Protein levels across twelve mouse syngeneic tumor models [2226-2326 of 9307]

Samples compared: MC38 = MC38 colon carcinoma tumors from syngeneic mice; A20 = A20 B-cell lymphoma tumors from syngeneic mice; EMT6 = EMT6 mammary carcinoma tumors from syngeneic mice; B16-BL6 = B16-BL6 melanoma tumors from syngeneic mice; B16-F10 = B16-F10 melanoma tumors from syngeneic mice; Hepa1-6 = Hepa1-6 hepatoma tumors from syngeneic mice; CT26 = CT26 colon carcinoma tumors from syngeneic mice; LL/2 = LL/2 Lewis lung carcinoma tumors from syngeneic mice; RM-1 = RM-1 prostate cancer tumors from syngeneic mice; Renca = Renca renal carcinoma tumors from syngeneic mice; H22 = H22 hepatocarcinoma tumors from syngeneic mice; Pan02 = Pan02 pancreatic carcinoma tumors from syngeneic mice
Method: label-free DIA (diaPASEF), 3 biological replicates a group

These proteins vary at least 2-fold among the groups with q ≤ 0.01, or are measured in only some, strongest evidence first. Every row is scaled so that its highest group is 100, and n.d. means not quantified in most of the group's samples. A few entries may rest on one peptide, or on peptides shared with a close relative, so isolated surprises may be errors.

| gene | accession | description | MC38 | A20 | EMT6 | B16-BL6 | B16-F10 | Hepa1-6 | CT26 | LL/2 | RM-1 | Renca | H22 | Pan02 |
| --- | --- | --- | --- | --- | --- | --- | --- | --- | --- | --- | --- | --- | --- | --- |
| Dbt | P53395 | Lipoamide acyltransferase component of branched-chain alpha-keto acid dehydrogenase complex, mitochondrial | 20 | 99 | 59 | 60 | 100 | 42 | 43 | 86 | 47 | 70 | 63 | 24 |
| Kit | P05532 | Mast/stem cell growth factor receptor Kit | 23 | 10 | 12 | 100 | 23 | 9 | 10 | 13 | 8 | 20 | 11 | 9 |
| Scamp3 | O35609 | Secretory carrier-associated membrane protein 3 | 24 | 18 | 25 | 59 | 100 | 19 | 42 | 30 | 47 | 29 | 29 | 26 |
| Stx12 | Q9ER00 | Syntaxin-12 | 68 | 21 | 45 | 100 | 99 | 22 | 39 | 59 | 35 | 31 | 32 | 40 |
| Cdkn2aipnl | Q9D211 | CDKN2AIP N-terminal-like protein | 24 | 61 | 51 | 14 | 34 | 90 | 63 | 37 | 100 | 46 | 77 | 32 |
| Top2b | Q64511 | DNA topoisomerase 2-beta | 31 | 100 | 38 | 20 | 18 | 77 | 40 | 43 | 28 | 39 | 55 | 60 |
| Lims1 | Q99JW4 | LIM and senescent cell antigen-like-containing domain protein 1 | 75 | 25 | 99 | 42 | 34 | 85 | 55 | 53 | 52 | 65 | 49 | 100 |
| Arfgap3 | Q9D8S3 | ADP-ribosylation factor GTPase-activating protein 3 | 32 | 17 | 72 | 41 | 25 | 100 | 69 | 44 | 100 | 65 | 63 | 65 |
| Orm1 | Q60590 | Alpha-1-acid glycoprotein 1 | 5 | 4 | 40 | 19 | 3 | 25 | 10 | 8 | 50 | 26 | 100 | 25 |
| Des | P31001 | Desmin | 5 | 36 | 11 | 12 | 13 | 12 | 8 | 14 | 10 | 9 | 15 | 100 |
| Bub1b | Q9Z1S0 | Mitotic checkpoint serine/threonine-protein kinase BUB1 beta | 31 | 73 | 21 | 33 | 26 | 24 | 31 | 47 | 69 | 16 | 100 | 17 |
| Znf593 | Q9DB42 | Zinc finger protein 593 | 40 | 94 | 20 | 16 | 18 | 15 | 31 | 26 | 100 | 33 | 14 | 14 |
| Tmem126b | Q9D1R1 | Complex I assembly factor TMEM126B, mitochondrial | 47 | 57 | 14 | 72 | 100 | 23 | 21 | 38 | 28 | 67 | 13 | 39 |
| Tut1 | Q8R3F9 | Speckle targeted PIP5K1A-regulated poly(A) polymerase | 39 | 35 | 38 | 20 | 18 | 55 | 40 | 35 | 100 | 22 | 78 | 35 |
| Pqbp1 | Q91VJ5 | Polyglutamine-binding protein 1 | 23 | 28 | 25 | 85 | 100 | 44 | 31 | 6 | 85 | 33 | 93 | 11 |
| Pecr | Q99MZ7 | Peroxisomal trans-2-enoyl-CoA reductase | 62 | 57 | 31 | 35 | 51 | 41 | 39 | 100 | 53 | 64 | 17 | 20 |
| Suco | Q8C341 | SUN domain-containing ossification factor | 18 | 20 | 29 | 100 | 91 | 22 | 35 | 33 | 24 | 33 | 25 | 26 |
| Gpcpd1 | Q8C0L9 | Glycerophosphocholine phosphodiesterase GPCPD1 | 24 | 33 | 34 | 22 | 13 | 37 | 23 | 24 | 25 | 100 | 23 | 26 |
| P01647 | P01647 | Ig kappa chain V-V region HP 124E1 | 28 | 5 | 36 | 26 | 15 | 26 | 16 | 28 | 11 | 19 | 100 | 64 |
| Ern1 | Q9EQY0 | Serine/threonine-protein kinase/endoribonuclease IRE1 | 28 | 10 | 34 | 58 | 43 | 22 | 71 | 41 | 80 | 100 | 22 | 30 |
| Esrra | O08580 | Steroid hormone receptor ERR1 | 34 | 50 | 18 | 79 | 53 | 65 | 20 | 17 | 32 | 10 | 100 | 29 |
| Dennd6a | Q8BH65 | Protein DENND6A | 33 | 63 | 41 | 52 | 33 | 100 | 19 | 47 | 33 | 65 | 64 | 48 |
| Bpnt1 | Q9Z0S1 | 3'(2'),5'-bisphosphate nucleotidase 1 | 30 | 42 | 18 | 72 | 47 | 100 | 28 | 49 | 27 | 18 | 27 | 34 |
| Mtmr9 | Q9Z2D0 | Myotubularin-related protein 9 | 51 | 42 | 64 | 22 | 20 | 75 | 72 | 58 | 44 | 51 | 71 | 100 |
| Ankrd44 | B2RXR6 | Serine/threonine-protein phosphatase 6 regulatory ankyrin repeat subunit B | 47 | 45 | 72 | 27 | 16 | 46 | 48 | 100 | 19 | 78 | 50 | 99 |
| Ilk | O55222 | Scaffold protein ILK | 79 | 23 | 90 | 43 | 35 | 71 | 49 | 46 | 53 | 56 | 39 | 100 |
| Atp6ap2 | Q9CYN9 | Renin receptor | 76 | 35 | 24 | 100 | 60 | 14 | 33 | 46 | 29 | 38 | 51 | 22 |
| Iqcb1 | Q8BP00 | IQ calmodulin-binding motif-containing protein 1 | 23 | 100 | 26 | 38 | 38 | 39 | 32 | 31 | 46 | 69 | 37 | 18 |
| Adamts16 | Q69Z28 | A disintegrin and metalloproteinase with thrombospondin motifs 16 | 86 | 23 | 67 | 30 | 13 | 75 | 90 | 69 | 69 | 100 | 65 | 59 |
| Nisch | Q80TM9 | Nischarin | 44 | 52 | 100 | 53 | 31 | 52 | 26 | 28 | 50 | 97 | 30 | 86 |
| Pcsk9 | Q80W65 | Proprotein convertase subtilisin/kexin type 9 | 10 | n.d. | 11 | n.d. | 6 | 100 | n.d. | 2 | 21 | 12 | 4 | 9 |
| Acss2 | Q9QXG4 | Acetyl-coenzyme A synthetase, cytoplasmic | 24 | 16 | 53 | 33 | 20 | 24 | 29 | 40 | 33 | 100 | 28 | 26 |
| Sun2 | Q8BJS4 | SUN domain-containing protein 2 | 37 | 26 | 46 | 18 | 24 | 26 | 75 | 94 | 93 | 53 | 21 | 100 |
| Fcsk | Q7TMC8 | L-fucose kinase | 84 | 40 | 63 | 55 | 59 | 100 | 21 | 54 | 24 | 93 | 55 | 63 |
| Apoo | Q9DCZ4 | MICOS complex subunit Mic26 | 24 | 25 | 28 | 100 | 74 | 17 | 48 | 43 | 19 | 23 | 20 | 24 |
| Als2cl | Q60I26 | ALS2 C-terminal-like protein | 20 | 18 | 16 | 28 | 18 | 46 | 13 | 14 | 15 | 100 | 77 | 67 |
| Fkbp4 | P30416 | Peptidyl-prolyl cis-trans isomerase FKBP4 | 44 | 41 | 36 | 100 | 67 | 60 | 32 | 38 | 18 | 35 | 59 | 30 |
| Kif22 | Q3V300 | Kinesin-like protein KIF22 | 45 | 100 | 28 | 47 | 35 | 30 | 57 | 43 | 34 | 20 | 89 | 16 |
| Arfgef1 | G3X9K3 | Brefeldin A-inhibited guanine nucleotide-exchange protein 1 | 46 | 42 | 26 | 50 | 35 | 100 | 23 | 33 | 28 | 44 | 35 | 40 |
| Hic1 | Q9R1Y5 | Hypermethylated in cancer 1 protein | 39 | 12 | 52 | n.d. | 11 | 20 | 37 | 100 | 87 | 4 | 21 | 20 |
| Wars1 | P32921 | Tryptophan--tRNA ligase, cytoplasmic | 30 | 30 | 26 | 30 | 24 | 100 | 40 | 24 | 17 | 50 | 30 | 39 |
| Ptprd | Q64487 | Receptor-type tyrosine-protein phosphatase delta | 22 | 16 | 32 | 100 | 94 | 23 | 38 | 48 | 58 | 30 | 18 | 62 |
| Eomes | O54839 | Eomesodermin homolog | 6 | 1 | n.d. | 11 | n.d. | n.d. | n.d. | 16 | 29 | n.d. | 100 | 1 |
| Ddx10 | Q80Y44 | Probable ATP-dependent RNA helicase DDX10 | 57 | 100 | 28 | 27 | 40 | 27 | 39 | 75 | 45 | 23 | 47 | 18 |
| Numb | Q9QZS3 | Protein numb homolog | 51 | 16 | 50 | 29 | 22 | 100 | 44 | 49 | 48 | 34 | 42 | 47 |
| Il1rap | Q61730 | Interleukin-1 receptor accessory protein | 100 | 18 | 54 | 72 | 58 | 26 | 34 | 78 | 50 | 29 | 61 | 22 |
| Bles03 | Q8VD62 | UPF0696 protein C11orf68 homolog | 71 | 60 | 85 | 32 | 18 | 100 | 81 | 93 | 61 | 45 | 60 | 29 |
| Entpd4 | Q9DBT4 | Ectonucleoside triphosphate diphosphohydrolase 4 | 15 | 21 | 23 | 51 | 100 | 18 | 12 | 19 | 32 | 22 | 16 | 38 |
| Lrpap1 | P55302 | Alpha-2-macroglobulin receptor-associated protein | 56 | 19 | 100 | 69 | 44 | 36 | 70 | 55 | 36 | 41 | 31 | 76 |
| Atp6v1h | Q8BVE3 | V-type proton ATPase subunit H | 30 | 31 | 33 | 100 | 73 | 25 | 24 | 25 | 19 | 58 | 36 | 26 |
| Arhgap39 | P59281 | Rho GTPase-activating protein 39 | 21 | 27 | 27 | 90 | 100 | 18 | 26 | 27 | 16 | n.d. | 29 | 25 |
| Comtd1 | Q8BIG7 | Catechol O-methyltransferase domain-containing protein 1 | 38 | 24 | 18 | 100 | 88 | 27 | 27 | 25 | 16 | 46 | 31 | 20 |
| P4hb | P09103 | Protein disulfide-isomerase | 44 | 18 | 46 | 100 | 64 | 45 | 40 | 31 | 58 | 85 | 47 | 56 |
| Bok | O35425 | Bcl-2-related ovarian killer protein | 13 | n.d. | 39 | n.d. | 9 | 100 | 87 | 27 | 59 | 38 | 17 | 79 |
| Rab6b | P61294 | Ras-related protein Rab-6B | 46 | n.d. | 35 | 86 | 100 | 6 | n.d. | 79 | 25 | n.d. | 11 | 35 |
| Tacc1 | Q6Y685 | Transforming acidic coiled-coil-containing protein 1 | 28 | 52 | 32 | 100 | 82 | 22 | 24 | 35 | 27 | 29 | 21 | 35 |
| Bag5 | Q8CI32 | BAG family molecular chaperone regulator 5 | 41 | 21 | 64 | 88 | 93 | 50 | 71 | 73 | 50 | 52 | 70 | 100 |
| Snx8 | Q8CFD4 | Sorting nexin-8 | 100 | 36 | 39 | 50 | 48 | 33 | 38 | 56 | 16 | 71 | 34 | 51 |
| Pomt2 | Q8BGQ4 | Protein O-mannosyl-transferase 2 | 76 | 25 | 35 | 58 | 100 | 17 | 40 | 40 | 48 | 23 | 21 | 66 |
| Def6 | Q8C2K1 | Differentially expressed in FDCP 6 | 63 | 67 | 89 | 59 | 20 | 93 | 86 | 96 | 76 | 100 | 32 | 56 |
| Nr3c1 | P06537 | Glucocorticoid receptor | 28 | 44 | 51 | 28 | 20 | 85 | 100 | 50 | 52 | 54 | 55 | 49 |
| Hnrnph2 | P70333 | Heterogeneous nuclear ribonucleoprotein H2 | 18 | 100 | 47 | 42 | 67 | 37 | 53 | 91 | 73 | 53 | 57 | 61 |
| Apip | Q9WVQ5 | Methylthioribulose-1-phosphate dehydratase | 38 | 17 | 32 | 56 | 36 | 93 | 35 | 29 | 49 | 78 | 28 | 100 |
| Npc2 | Q9Z0J0 | NPC intracellular cholesterol transporter 2 | 48 | 23 | 65 | 46 | 52 | 47 | 47 | 48 | 82 | 37 | 100 | 98 |
| Ube2c | Q9D1C1 | Ubiquitin-conjugating enzyme E2 C | 51 | 27 | 35 | 22 | 14 | 40 | 43 | 40 | 49 | 22 | 100 | 16 |
| Cpeb4 | Q7TN98 | Cytoplasmic polyadenylation element-binding protein 4 | 31 | 16 | 29 | 95 | 100 | 44 | 23 | 25 | 36 | 43 | 35 | 36 |
| P01878 | P01878 | Ig alpha chain C region | 13 | 15 | 29 | 50 | 34 | 72 | 20 | 6 | 13 | 29 | 100 | 45 |
| Mcrip2 | Q9CQB2 | MAPK regulated corepressor interacting protein 2 | 31 | 21 | 21 | 51 | 30 | 45 | 31 | 27 | 25 | 26 | 100 | 15 |
| Fam162a | Q9D6U8 | Protein FAM162A | 36 | 21 | 55 | 100 | 89 | 13 | 45 | 25 | 20 | 96 | 28 | 27 |
| Dnpep | Q9Z2W0 | Aspartyl aminopeptidase | 69 | 38 | 54 | 26 | 23 | 100 | 44 | 54 | 55 | 58 | 80 | 61 |
| Slc25a29 | Q8BL03 | Mitochondrial basic amino acids transporter | 20 | 10 | 18 | 40 | 100 | 10 | n.d. | 33 | 14 | 13 | 11 | 18 |
| Col4a2 | P08122 | Collagen alpha-2(IV) chain | 34 | 25 | 27 | 75 | 85 | 100 | 25 | 37 | 35 | 24 | 14 | 46 |
| Phc3 | Q8CHP6 | Polyhomeotic-like protein 3 | 11 | 13 | 21 | 71 | 100 | 38 | 30 | 24 | 48 | 41 | 32 | 33 |
| Nsmce1 | Q9D720 | Non-structural maintenance of chromosomes element 1 homolog | 47 | 100 | 21 | 19 | 19 | 43 | 57 | 42 | 33 | 31 | 44 | 31 |
| Fahd1 | Q8R0F8 | Oxaloacetate tautomerase FAHD1, mitochondrial | 100 | 27 | 18 | 40 | 49 | 35 | 63 | 52 | 60 | 73 | 44 | 34 |
| Pex11b | Q9Z210 | Peroxisomal membrane protein 11B | 42 | 46 | 41 | 51 | 69 | 38 | 81 | 100 | 71 | 47 | 15 | 35 |
| Hkdc1 | Q91W97 | Hexokinase HKDC1 | 35 | 13 | 61 | 100 | 67 | 58 | 40 | 34 | 41 | 91 | 75 | 32 |
| Znf22 | Q9ERU3 | Zinc finger protein 22 | 17 | 61 | 18 | 94 | 100 | 60 | 9 | 25 | 12 | 18 | 11 | 17 |
| Hpf1 | Q8CFE2 | Histone PARylation factor 1 | 45 | 100 | 36 | 36 | 27 | 26 | 38 | 38 | 28 | 25 | 40 | 21 |
| Gnaq | P21279 | Guanine nucleotide-binding protein G(q) subunit alpha | 52 | 19 | 75 | 61 | 74 | 100 | 70 | 48 | 40 | 30 | 34 | 96 |
| Nnmt | O55239 | Nicotinamide N-methyltransferase | 94 | n.d. | n.d. | 19 | 15 | 36 | 70 | 38 | 10 | 100 | 20 | 29 |
| Incenp | Q9WU62 | Inner centromere protein | 37 | 100 | 24 | 50 | 40 | 33 | 37 | 44 | 31 | 28 | 73 | 14 |
| Appl1 | Q8K3H0 | DCC-interacting protein 13-alpha | 35 | 83 | 82 | 42 | 23 | 100 | 82 | 59 | 44 | 99 | 63 | 94 |
| Nostrin | Q6WKZ7 | Nostrin | 23 | 6 | 31 | 29 | 30 | 100 | 17 | 27 | 16 | 22 | 27 | 24 |
| C4b | P01029 | Complement C4-B | 14 | 14 | 47 | 42 | 25 | 66 | 23 | 14 | 26 | 26 | 100 | 36 |
| Pex1 | Q5BL07 | Peroxisomal ATPase PEX1 | 44 | 44 | 29 | 63 | 100 | 26 | 18 | 41 | 18 | 40 | 37 | 27 |
| Timm8a1 | Q9WVA2 | Mitochondrial import inner membrane translocase subunit Tim8 A | 100 | 67 | 31 | 24 | 33 | 47 | 82 | 66 | 42 | 35 | 63 | 23 |
| Abcd1 | P48410 | ATP-binding cassette sub-family D member 1 | 30 | 27 | 37 | 19 | 16 | 25 | 24 | 100 | 24 | 32 | 18 | 36 |
| Lamtor4 | Q8CF66 | Ragulator complex protein LAMTOR4 | 63 | 46 | 36 | 92 | 100 | 29 | 45 | 30 | 20 | 50 | 18 | 33 |
| Taldo1 | Q93092 | Transaldolase | 54 | 40 | 38 | 28 | 16 | 63 | 31 | 45 | 30 | 100 | 65 | 61 |
| Ablim1 | Q8K4G5 | Actin-binding LIM protein 1 | 25 | 30 | 26 | 41 | 70 | 100 | 14 | 14 | 17 | 56 | 36 | 44 |
| D8Ertd738e | Q8R1F0 | Leydig cell tumor 10 kDa protein homolog | 41 | 100 | 24 | 12 | 14 | 29 | 19 | 81 | 53 | 52 | 62 | 31 |
| Aurkb | O70126 | Aurora kinase B | 43 | 100 | 26 | 41 | 41 | 32 | 47 | 55 | 34 | 20 | 66 | 18 |
| Gpt | Q8QZR5 | Alanine aminotransferase 1 | n.d. | 2 | n.d. | 53 | 8 | 2 | n.d. | n.d. | 8 | 100 | 2 | 2 |
| Ica1 | P97411 | Islet cell autoantigen 1 | 2 | n.d. | n.d. | 100 | 84 | n.d. | 34 | 23 | 17 | n.d. | n.d. | 25 |
| Sbds | P70122 | Ribosome maturation protein SBDS | 51 | 61 | 85 | 35 | 22 | 38 | 100 | 61 | 89 | 88 | 60 | 52 |
| Git2 | Q9JLQ2 | ARF GTPase-activating protein GIT2 | 53 | 100 | 63 | 24 | 22 | 75 | 48 | 54 | 56 | 54 | 68 | 55 |
| Rcn1 | Q05186 | Reticulocalbin-1 | 68 | 18 | 87 | 36 | 44 | 15 | 16 | 21 | 100 | 16 | 29 | 24 |
| Ap1s3 | Q7TN05 | AP-1 complex subunit sigma-3 | n.d. | 100 | 8 | n.d. | n.d. | 35 | 10 | 5 | 6 | 16 | 4 | 4 |
| Ano1 | Q8BHY3 | Anoctamin-1 | 13 | 9 | n.d. | 14 | 11 | 46 | 5 | 15 | 100 | 12 | 8 | 18 |
| Alb | P07724 | Albumin | 12 | 10 | 40 | 32 | 15 | 36 | 20 | 11 | 13 | 32 | 100 | 32 |